**Phosphorylation sites in five human acute myeloid leukemia cell lines under basal culture conditions (rows 1–138 of 554)**

Untreated human leukemia cell lines were lysed, digested with trypsin, and their phosphopeptides were enriched on titanium dioxide and measured by label-free mass spectrometry. The lines were HL-60, MOLM-13, NB4 (acute promyelocytic leukemia), OCI-AML2 and THP-1 (acute monocytic leukemia). HL-60, NB4 and THP-1 carry activating RAS mutations that drive RAF/MEK/ERK signalling, whereas MOLM-13 is RAS wild-type. The profiles serve as a baseline for how strongly each line's RAS pathway is active.

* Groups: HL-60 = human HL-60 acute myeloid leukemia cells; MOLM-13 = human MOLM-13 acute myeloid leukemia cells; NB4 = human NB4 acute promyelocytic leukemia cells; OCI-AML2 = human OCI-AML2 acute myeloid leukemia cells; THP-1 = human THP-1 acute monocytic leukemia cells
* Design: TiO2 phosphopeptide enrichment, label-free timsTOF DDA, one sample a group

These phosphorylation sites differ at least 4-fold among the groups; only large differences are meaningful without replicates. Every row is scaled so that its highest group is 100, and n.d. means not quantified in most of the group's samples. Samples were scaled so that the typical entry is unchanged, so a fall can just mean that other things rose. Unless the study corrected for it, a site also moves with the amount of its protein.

H1-5 S18 [P16401]: HL-60 = <1, MOLM-13 = 45, NB4 = 36, OCI-AML2 = 100, THP-1 = 46; TPD52 S176 [P55327]: HL-60 = 18, MOLM-13 = 100, NB4 = 12, OCI-AML2 = n.d., THP-1 = <1; RBM39 S136 [Q14498]: HL-60 = 100, MOLM-13 = 4, NB4 = 65, OCI-AML2 = 6, THP-1 = 20; TMPO S67 [P42166]: HL-60 = 30, MOLM-13 = 6, NB4 = 100, OCI-AML2 = 8, THP-1 = 35; TMPO S66 [P42166]: HL-60 = 36, MOLM-13 = n.d., NB4 = 100, OCI-AML2 = 5, THP-1 = 25; BANF1 S4 [O75531]: HL-60 = 100, MOLM-13 = <1, NB4 = 15, OCI-AML2 = 14, THP-1 = 4; SRRM1 S769 [Q8IYB3]: HL-60 = 100, MOLM-13 = 6, NB4 = 92, OCI-AML2 = 63, THP-1 = 49; H1-4 S2 [P10412]: HL-60 = 24, MOLM-13 = 10, NB4 = 23, OCI-AML2 = 100, THP-1 = 16; SRRM1 S777 [Q8IYB3]: HL-60 = 100, MOLM-13 = 4, NB4 = 80, OCI-AML2 = 53, THP-1 = 44; HMGA1 S103 [P17096]: HL-60 = 31, MOLM-13 = 54, NB4 = 36, OCI-AML2 = 23, THP-1 = 100; HNRNPU S4 [Q00839]: HL-60 = 7, MOLM-13 = 13, NB4 = 100, OCI-AML2 = 15, THP-1 = 37; SRRM2 T983 [Q9UQ35]: HL-60 = 48, MOLM-13 = 100, NB4 = 14, OCI-AML2 = 73, THP-1 = 72; CHAMP1 S282 [Q96JM3]: HL-60 = 45, MOLM-13 = 56, NB4 = 57, OCI-AML2 = 24, THP-1 = 100; TPI1 S21 [P60174]: HL-60 = 39, MOLM-13 = 100, NB4 = 2, OCI-AML2 = 56, THP-1 = 8; HMGA1 S102 [P17096]: HL-60 = 27, MOLM-13 = 59, NB4 = 37, OCI-AML2 = 24, THP-1 = 100; H1-5 S2 [P16401]: HL-60 = n.d., MOLM-13 = 26, NB4 = 63, OCI-AML2 = 100, THP-1 = 6; RPLP1/RPLP2 S104 [P05386]: HL-60 = 13, MOLM-13 = 100, NB4 = 12, OCI-AML2 = 1, THP-1 = n.d.; SRRM2 T1003 [Q9UQ35]: HL-60 = 28, MOLM-13 = 50, NB4 = 34, OCI-AML2 = 100, THP-1 = 14; SNW1 S224 [Q13573]: HL-60 = 58, MOLM-13 = 6, NB4 = 75, OCI-AML2 = 100, THP-1 = 71; HNRNPA1 S4 [P09651]: HL-60 = 14, MOLM-13 = 39, NB4 = 23, OCI-AML2 = n.d., THP-1 = 100.
TRA2A T202 [Q13595]: HL-60 = 58, MOLM-13 = 22, NB4 = 100, OCI-AML2 = 65, THP-1 = 4; ARHGEF2 S956 [Q92974]: HL-60 = 18, MOLM-13 = 54, NB4 = 7, OCI-AML2 = 25, THP-1 = 100; SRRM1 S402 [Q8IYB3]: HL-60 = 5, MOLM-13 = 27, NB4 = 34, OCI-AML2 = 20, THP-1 = 100; SRRM1 T406 [Q8IYB3]: HL-60 = 5, MOLM-13 = 27, NB4 = 34, OCI-AML2 = 20, THP-1 = 100; ACIN1 S729 [Q9UKV3]: HL-60 = 100, MOLM-13 = 9, NB4 = 3, OCI-AML2 = 5, THP-1 = 4; SNW1 S232 [Q13573]: HL-60 = 60, MOLM-13 = 7, NB4 = 80, OCI-AML2 = 100, THP-1 = 70; SF1 S80 and/or S82 [Q15637]: HL-60 = 57, MOLM-13 = 20, NB4 = 65, OCI-AML2 = 21, THP-1 = 100; SRRM2 S351 and/or S353 [Q9UQ35]: HL-60 = 100, MOLM-13 = 16, NB4 = n.d., OCI-AML2 = n.d., THP-1 = 32; ARID1A S363 [O14497]: HL-60 = 33, MOLM-13 = 44, NB4 = 4, OCI-AML2 = 100, THP-1 = 38; SRRM2 S994 [Q9UQ35]: HL-60 = n.d., MOLM-13 = 14, NB4 = 15, OCI-AML2 = 100, THP-1 = 46; BANF1 T3 [O75531]: HL-60 = 61, MOLM-13 = 80, NB4 = 3, OCI-AML2 = n.d., THP-1 = 100; LARP1 S165 [Q6PKG0]: HL-60 = 100, MOLM-13 = 20, NB4 = 29, OCI-AML2 = 29, THP-1 = n.d.; UBAP2L S609 [Q14157]: HL-60 = 100, MOLM-13 = 14, NB4 = 2, OCI-AML2 = 47, THP-1 = 28; GTF2I S821 [P78347]: HL-60 = 100, MOLM-13 = 3, NB4 = n.d., OCI-AML2 = n.d., THP-1 = n.d.; H1-5 T11 [P16401]: HL-60 = n.d., MOLM-13 = 15, NB4 = 100, OCI-AML2 = n.d., THP-1 = 11; HSP90AB1/HSP90AB2P S255 [P08238]: HL-60 = 18, MOLM-13 = 35, NB4 = 68, OCI-AML2 = 9, THP-1 = 100; SUMO1 S2 [P63165]: HL-60 = 100, MOLM-13 = 62, NB4 = 86, OCI-AML2 = n.d., THP-1 = 12; RBM15 S674 [Q96T37]: HL-60 = 19, MOLM-13 = 36, NB4 = 33, OCI-AML2 = 29, THP-1 = 100; SRRM2 S1014 [Q9UQ35]: HL-60 = 38, MOLM-13 = 100, NB4 = 47, OCI-AML2 = 41, THP-1 = 15; RBM15 S670 [Q96T37]: HL-60 = 21, MOLM-13 = 37, NB4 = 35, OCI-AML2 = 31, THP-1 = 100.
NUCKS1 S214 [Q9H1E3]: HL-60 = 9, MOLM-13 = 16, NB4 = 25, OCI-AML2 = 37, THP-1 = 100; MYH9 S1943 [P35579]: HL-60 = 68, MOLM-13 = 100, NB4 = 100, OCI-AML2 = 9, THP-1 = 15; SRRM1 S696 [Q8IYB3]: HL-60 = 10, MOLM-13 = 26, NB4 = 100, OCI-AML2 = 21, THP-1 = 78; THRAP3 S248 [Q9Y2W1]: HL-60 = 100, MOLM-13 = 34, NB4 = 59, OCI-AML2 = 89, THP-1 = 9; TP53I11 S14 [O14683]: HL-60 = n.d., MOLM-13 = 4, NB4 = 100, OCI-AML2 = n.d., THP-1 = 2; SEC61B S17 [P60468]: HL-60 = 18, MOLM-13 = 87, NB4 = 64, OCI-AML2 = 7, THP-1 = 100; SRRM2 S2071 [Q9UQ35]: HL-60 = 23, MOLM-13 = 42, NB4 = 100, OCI-AML2 = 33, THP-1 = 39; GIT1 S592 [Q9Y2X7]: HL-60 = 41, MOLM-13 = 33, NB4 = 37, OCI-AML2 = 100, THP-1 = 18; SRRM2 S2067 [Q9UQ35]: HL-60 = 23, MOLM-13 = 42, NB4 = 100, OCI-AML2 = 34, THP-1 = 39; CAP1 S308 [Q01518]: HL-60 = 100, MOLM-13 = 9, NB4 = 3, OCI-AML2 = n.d., THP-1 = n.d.; DPYSL2 T521 [Q16555]: HL-60 = 3, MOLM-13 = 7, NB4 = n.d., OCI-AML2 = 100, THP-1 = 11; RALY S135 [Q9UKM9]: HL-60 = 50, MOLM-13 = 18, NB4 = n.d., OCI-AML2 = 100, THP-1 = n.d.; SRRM2 S2044 and/or S2046 [Q9UQ35]: HL-60 = 50, MOLM-13 = 100, NB4 = 21, OCI-AML2 = 28, THP-1 = n.d.; ABCF1 S105 [Q8NE71]: HL-60 = 16, MOLM-13 = 100, NB4 = 22, OCI-AML2 = 40, THP-1 = 30; NCL S563 [P19338]: HL-60 = 100, MOLM-13 = 64, NB4 = n.d., OCI-AML2 = 50, THP-1 = 8; HNRNPA1 S6 [P09651]: HL-60 = 42, MOLM-13 = 100, NB4 = 92, OCI-AML2 = 8, THP-1 = 44; CDK12 S383 [Q9NYV4]: HL-60 = 100, MOLM-13 = 6, NB4 = 96, OCI-AML2 = 92, THP-1 = n.d.; CDK12 S385 [Q9NYV4]: HL-60 = 100, MOLM-13 = 6, NB4 = 96, OCI-AML2 = 92, THP-1 = 7; PPIG S356 [Q13427]: HL-60 = 100, MOLM-13 = 37, NB4 = n.d., OCI-AML2 = 63, THP-1 = 5; SPTBN1 S2102 [Q01082]: HL-60 = 100, MOLM-13 = 10, NB4 = 5, OCI-AML2 = 4, THP-1 = 16.
WDR43 S77 [Q15061]: HL-60 = 100, MOLM-13 = 6, NB4 = 3, OCI-AML2 = 9, THP-1 = 16; SRRM1 S562 [Q8IYB3]: HL-60 = n.d., MOLM-13 = 12, NB4 = 100, OCI-AML2 = n.d., THP-1 = 54; C9orf78 S261 [Q9NZ63]: HL-60 = 6, MOLM-13 = 38, NB4 = 100, OCI-AML2 = 15, THP-1 = 47; BIN2 S444 [Q9UBW5]: HL-60 = n.d., MOLM-13 = 100, NB4 = 11, OCI-AML2 = 8, THP-1 = n.d.; ZFP91 S83 [Q96JP5]: HL-60 = 43, MOLM-13 = 48, NB4 = 23, OCI-AML2 = 44, THP-1 = 100; SRRM1 T572 and/or T574 [Q8IYB3]: HL-60 = n.d., MOLM-13 = 12, NB4 = 100, OCI-AML2 = n.d., THP-1 = 12; SRSF1 S199 [Q07955]: HL-60 = 100, MOLM-13 = 73, NB4 = <1, OCI-AML2 = 63, THP-1 = 39; SRRM1 S560 [Q8IYB3]: HL-60 = n.d., MOLM-13 = 12, NB4 = 100, OCI-AML2 = n.d., THP-1 = 57; DCP1B S275 and/or S283 [Q8IZD4]: HL-60 = 15, MOLM-13 = n.d., NB4 = n.d., OCI-AML2 = 100, THP-1 = 20; IRF2BP2 S175 [Q7Z5L9]: HL-60 = 47, MOLM-13 = 100, NB4 = 18, OCI-AML2 = 57, THP-1 = 98; SRRM2 T2069 [Q9UQ35]: HL-60 = 16, MOLM-13 = 28, NB4 = 100, OCI-AML2 = n.d., THP-1 = 29; RCSD1 S120 [Q6JBY9]: HL-60 = 100, MOLM-13 = 25, NB4 = n.d., OCI-AML2 = 15, THP-1 = n.d.; EBNA1BP2 S11 [Q99848]: HL-60 = 78, MOLM-13 = 45, NB4 = n.d., OCI-AML2 = 100, THP-1 = 12; EBNA1BP2 T3 [Q99848]: HL-60 = 78, MOLM-13 = 45, NB4 = 62, OCI-AML2 = 100, THP-1 = 12; DKC1 S494 [O60832]: HL-60 = 8, MOLM-13 = 29, NB4 = 100, OCI-AML2 = 13, THP-1 = 48; HNRNPA1 S2 [P09651]: HL-60 = 30, MOLM-13 = 100, NB4 = 22, OCI-AML2 = n.d., THP-1 = n.d.; PAXX S152 [Q9BUH6]: HL-60 = 100, MOLM-13 = 88, NB4 = 64, OCI-AML2 = 14, THP-1 = 78; H1-2 S2 [P16403]: HL-60 = 100, MOLM-13 = 19, NB4 = 85, OCI-AML2 = 27, THP-1 = n.d.; ZC3HC1 S344 [Q86WB0]: HL-60 = 20, MOLM-13 = 55, NB4 = 45, OCI-AML2 = 100, THP-1 = 64; CHAMP1 S319 [Q96JM3]: HL-60 = 71, MOLM-13 = 79, NB4 = 45, OCI-AML2 = 22, THP-1 = 100.
RPRD1B S166 [Q9NQG5]: HL-60 = n.d., MOLM-13 = 20, NB4 = 7, OCI-AML2 = n.d., THP-1 = 100; TOP2B S1576 [Q02880]: HL-60 = 7, MOLM-13 = 50, NB4 = n.d., OCI-AML2 = 20, THP-1 = 100; SRRM2 S1925 and/or T1927 [Q9UQ35]: HL-60 = n.d., MOLM-13 = n.d., NB4 = 100, OCI-AML2 = n.d., THP-1 = 8; SMARCC1 S330 [Q92922]: HL-60 = 8, MOLM-13 = 24, NB4 = 58, OCI-AML2 = 29, THP-1 = 100; TK1 S13 [P04183]: HL-60 = 8, MOLM-13 = 6, NB4 = 29, OCI-AML2 = 17, THP-1 = 100; SMARCC1 S328 [Q92922]: HL-60 = 8, MOLM-13 = 24, NB4 = 63, OCI-AML2 = 30, THP-1 = 100; DEK S306 [P35659]: HL-60 = 37, MOLM-13 = 43, NB4 = 100, OCI-AML2 = 21, THP-1 = 87; HMGCS1 S495 [Q01581]: HL-60 = 100, MOLM-13 = 22, NB4 = 31, OCI-AML2 = 5, THP-1 = 3; WAPL S226 [Q7Z5K2]: HL-60 = 73, MOLM-13 = 33, NB4 = 76, OCI-AML2 = 19, THP-1 = 100; HSF1 S363 [Q00613]: HL-60 = 18, MOLM-13 = 100, NB4 = 73, OCI-AML2 = 31, THP-1 = 83; LSM14A S192 [Q8ND56]: HL-60 = 8, MOLM-13 = 7, NB4 = 52, OCI-AML2 = n.d., THP-1 = 100; FMNL1 S1031 [O95466]: HL-60 = 19, MOLM-13 = 100, NB4 = 2, OCI-AML2 = 38, THP-1 = 91; SRRM1 S463 [Q8IYB3]: HL-60 = 70, MOLM-13 = 49, NB4 = 72, OCI-AML2 = 17, THP-1 = 100; SUB1 S19 [P53999]: HL-60 = 44, MOLM-13 = 8, NB4 = 67, OCI-AML2 = 100, THP-1 = 27; CCDC9 S386 [Q9Y3X0]: HL-60 = 25, MOLM-13 = 49, NB4 = 100, OCI-AML2 = n.d., THP-1 = n.d.; EEF1D S133 [P29692]: HL-60 = 100, MOLM-13 = 31, NB4 = 5, OCI-AML2 = 10, THP-1 = 3; MYO18A S1689 [Q92614-2]: HL-60 = 19, MOLM-13 = 27, NB4 = 5, OCI-AML2 = 30, THP-1 = 100; NELFB S557 [Q8WX92]: HL-60 = 52, MOLM-13 = 96, NB4 = 100, OCI-AML2 = 10, THP-1 = 77; ARHGAP15 S211 [Q53QZ3]: HL-60 = 100, MOLM-13 = 8, NB4 = 7, OCI-AML2 = 3, THP-1 = n.d.; ARFGAP2 S146 [Q8N6H7]: HL-60 = 100, MOLM-13 = 71, NB4 = 53, OCI-AML2 = 15, THP-1 = n.d..
SRRM2 S1616 [Q9UQ35]: HL-60 = 74, MOLM-13 = 100, NB4 = 52, OCI-AML2 = 88, THP-1 = 9; SRSF2 S208 [Q01130]: HL-60 = 49, MOLM-13 = 34, NB4 = 100, OCI-AML2 = 23, THP-1 = 25; TTLL12 S16 [Q14166]: HL-60 = 100, MOLM-13 = 1, NB4 = 22, OCI-AML2 = 5, THP-1 = n.d.; SRSF1 S201 [Q07955]: HL-60 = 100, MOLM-13 = 74, NB4 = <1, OCI-AML2 = 56, THP-1 = 50; PRP4K S292 [Q13523]: HL-60 = 10, MOLM-13 = 36, NB4 = 100, OCI-AML2 = n.d., THP-1 = 31; UTP18 S124 [Q9Y5J1]: HL-60 = 17, MOLM-13 = 80, NB4 = 100, OCI-AML2 = 52, THP-1 = 59; IRF2BP2 S318 [Q7Z5L9]: HL-60 = 5, MOLM-13 = 100, NB4 = 15, OCI-AML2 = 18, THP-1 = n.d.; ZMYND8 S490 [Q9ULU4]: HL-60 = 9, MOLM-13 = 12, NB4 = 34, OCI-AML2 = 12, THP-1 = 100; PRP4K S294 [Q13523]: HL-60 = 10, MOLM-13 = 37, NB4 = 100, OCI-AML2 = n.d., THP-1 = 31; NOP58 S502 [Q9Y2X3]: HL-60 = 100, MOLM-13 = 5, NB4 = 6, OCI-AML2 = 6, THP-1 = n.d.; KHDRBS1 S20 [Q07666]: HL-60 = 5, MOLM-13 = 26, NB4 = 18, OCI-AML2 = 34, THP-1 = 100; XRN2 S501 [Q9H0D6]: HL-60 = 29, MOLM-13 = 100, NB4 = 24, OCI-AML2 = n.d., THP-1 = n.d.; ETV6 S22 [P41212]: HL-60 = n.d., MOLM-13 = 100, NB4 = 92, OCI-AML2 = 23, THP-1 = n.d.; ETV6 T18 [P41212]: HL-60 = n.d., MOLM-13 = 100, NB4 = 95, OCI-AML2 = 23, THP-1 = n.d.; MDC1 S498 [Q14676]: HL-60 = n.d., MOLM-13 = n.d., NB4 = 81, OCI-AML2 = 100, THP-1 = 21; MDC1 S485 [Q14676]: HL-60 = 9, MOLM-13 = 70, NB4 = 38, OCI-AML2 = 100, THP-1 = 39; SSB S366 [P05455]: HL-60 = 16, MOLM-13 = 32, NB4 = 100, OCI-AML2 = 49, THP-1 = 11; JPT1 S87 [Q9UK76]: HL-60 = n.d., MOLM-13 = 20, NB4 = 6, OCI-AML2 = n.d., THP-1 = 100; SON S1948 and/or S1952 [P18583]: HL-60 = 16, MOLM-13 = 17, NB4 = 100, OCI-AML2 = 9, THP-1 = 20; JUND S255 and/or S259 [P17535]: HL-60 = n.d., MOLM-13 = 100, NB4 = 14, OCI-AML2 = 44, THP-1 = n.d..
BCLAF1 S290 [Q9NYF8]: HL-60 = 54, MOLM-13 = 21, NB4 = 32, OCI-AML2 = 100, THP-1 = 75; MCM3 T713 [P25205]: HL-60 = n.d., MOLM-13 = 4, NB4 = 26, OCI-AML2 = n.d., THP-1 = 100; MAP1S T638 and/or S640 [Q66K74]: HL-60 = 85, MOLM-13 = 85, NB4 = 100, OCI-AML2 = n.d., THP-1 = 12; TCEA1 S100 [P23193]: HL-60 = 83, MOLM-13 = 100, NB4 = 20, OCI-AML2 = 8, THP-1 = 79; SLTM S551 [Q9NWH9]: HL-60 = 21, MOLM-13 = 45, NB4 = 67, OCI-AML2 = 100, THP-1 = 72; OGFR S315 [Q9NZT2]: HL-60 = n.d., MOLM-13 = 6, NB4 = 22, OCI-AML2 = n.d., THP-1 = 100; CSTF3 S691 [Q12996]: HL-60 = 39, MOLM-13 = 94, NB4 = 28, OCI-AML2 = 22, THP-1 = 100; RPS6 S235 and/or S236 [P62753]: HL-60 = n.d., MOLM-13 = 100, NB4 = 7, OCI-AML2 = 17, THP-1 = 8; LSM14A S183 [Q8ND56]: HL-60 = 5, MOLM-13 = 16, NB4 = 61, OCI-AML2 = n.d., THP-1 = 100; CALR S193 [P27797]: HL-60 = 44, MOLM-13 = 11, NB4 = 100, OCI-AML2 = 18, THP-1 = 23; PDS5B S1358 [Q9NTI5]: HL-60 = 12, MOLM-13 = 83, NB4 = 100, OCI-AML2 = 47, THP-1 = n.d.; SPAG9 S730 [O60271]: HL-60 = 64, MOLM-13 = 100, NB4 = 17, OCI-AML2 = 9, THP-1 = 7; SAMHD1 S33 [Q9Y3Z3]: HL-60 = n.d., MOLM-13 = 7, NB4 = 11, OCI-AML2 = n.d., THP-1 = 100; DKC1 S455 [O60832]: HL-60 = 38, MOLM-13 = 73, NB4 = 18, OCI-AML2 = 25, THP-1 = 100; YBX1 S176 [P67809]: HL-60 = 100, MOLM-13 = 56, NB4 = 36, OCI-AML2 = 49, THP-1 = 17; RPLP1/RPLP2 S101 [P05386]: HL-60 = 57, MOLM-13 = 100, NB4 = 61, OCI-AML2 = 14, THP-1 = n.d.; BAZ1A S1413 [Q9NRL2]: HL-60 = 10, MOLM-13 = n.d., NB4 = n.d., OCI-AML2 = 100, THP-1 = n.d.; TRIM28 S473 [Q13263]: HL-60 = 39, MOLM-13 = 100, NB4 = 13, OCI-AML2 = 51, THP-1 = 58.

Many of the most variable sites sit on nuclear proteins: splicing factors (SRRM1, SRRM2, SNW1, SF1, TRA2A), the linker histones H1.4 and H1.5, HMGA1 and BANF1. Site intensities were not adjusted for the amount of each protein, so a difference between lines can reflect protein abundance as well as phosphorylation. The leukocyte surface sialoglycoprotein CD43 (SPN) S351 is highest in MOLM-13.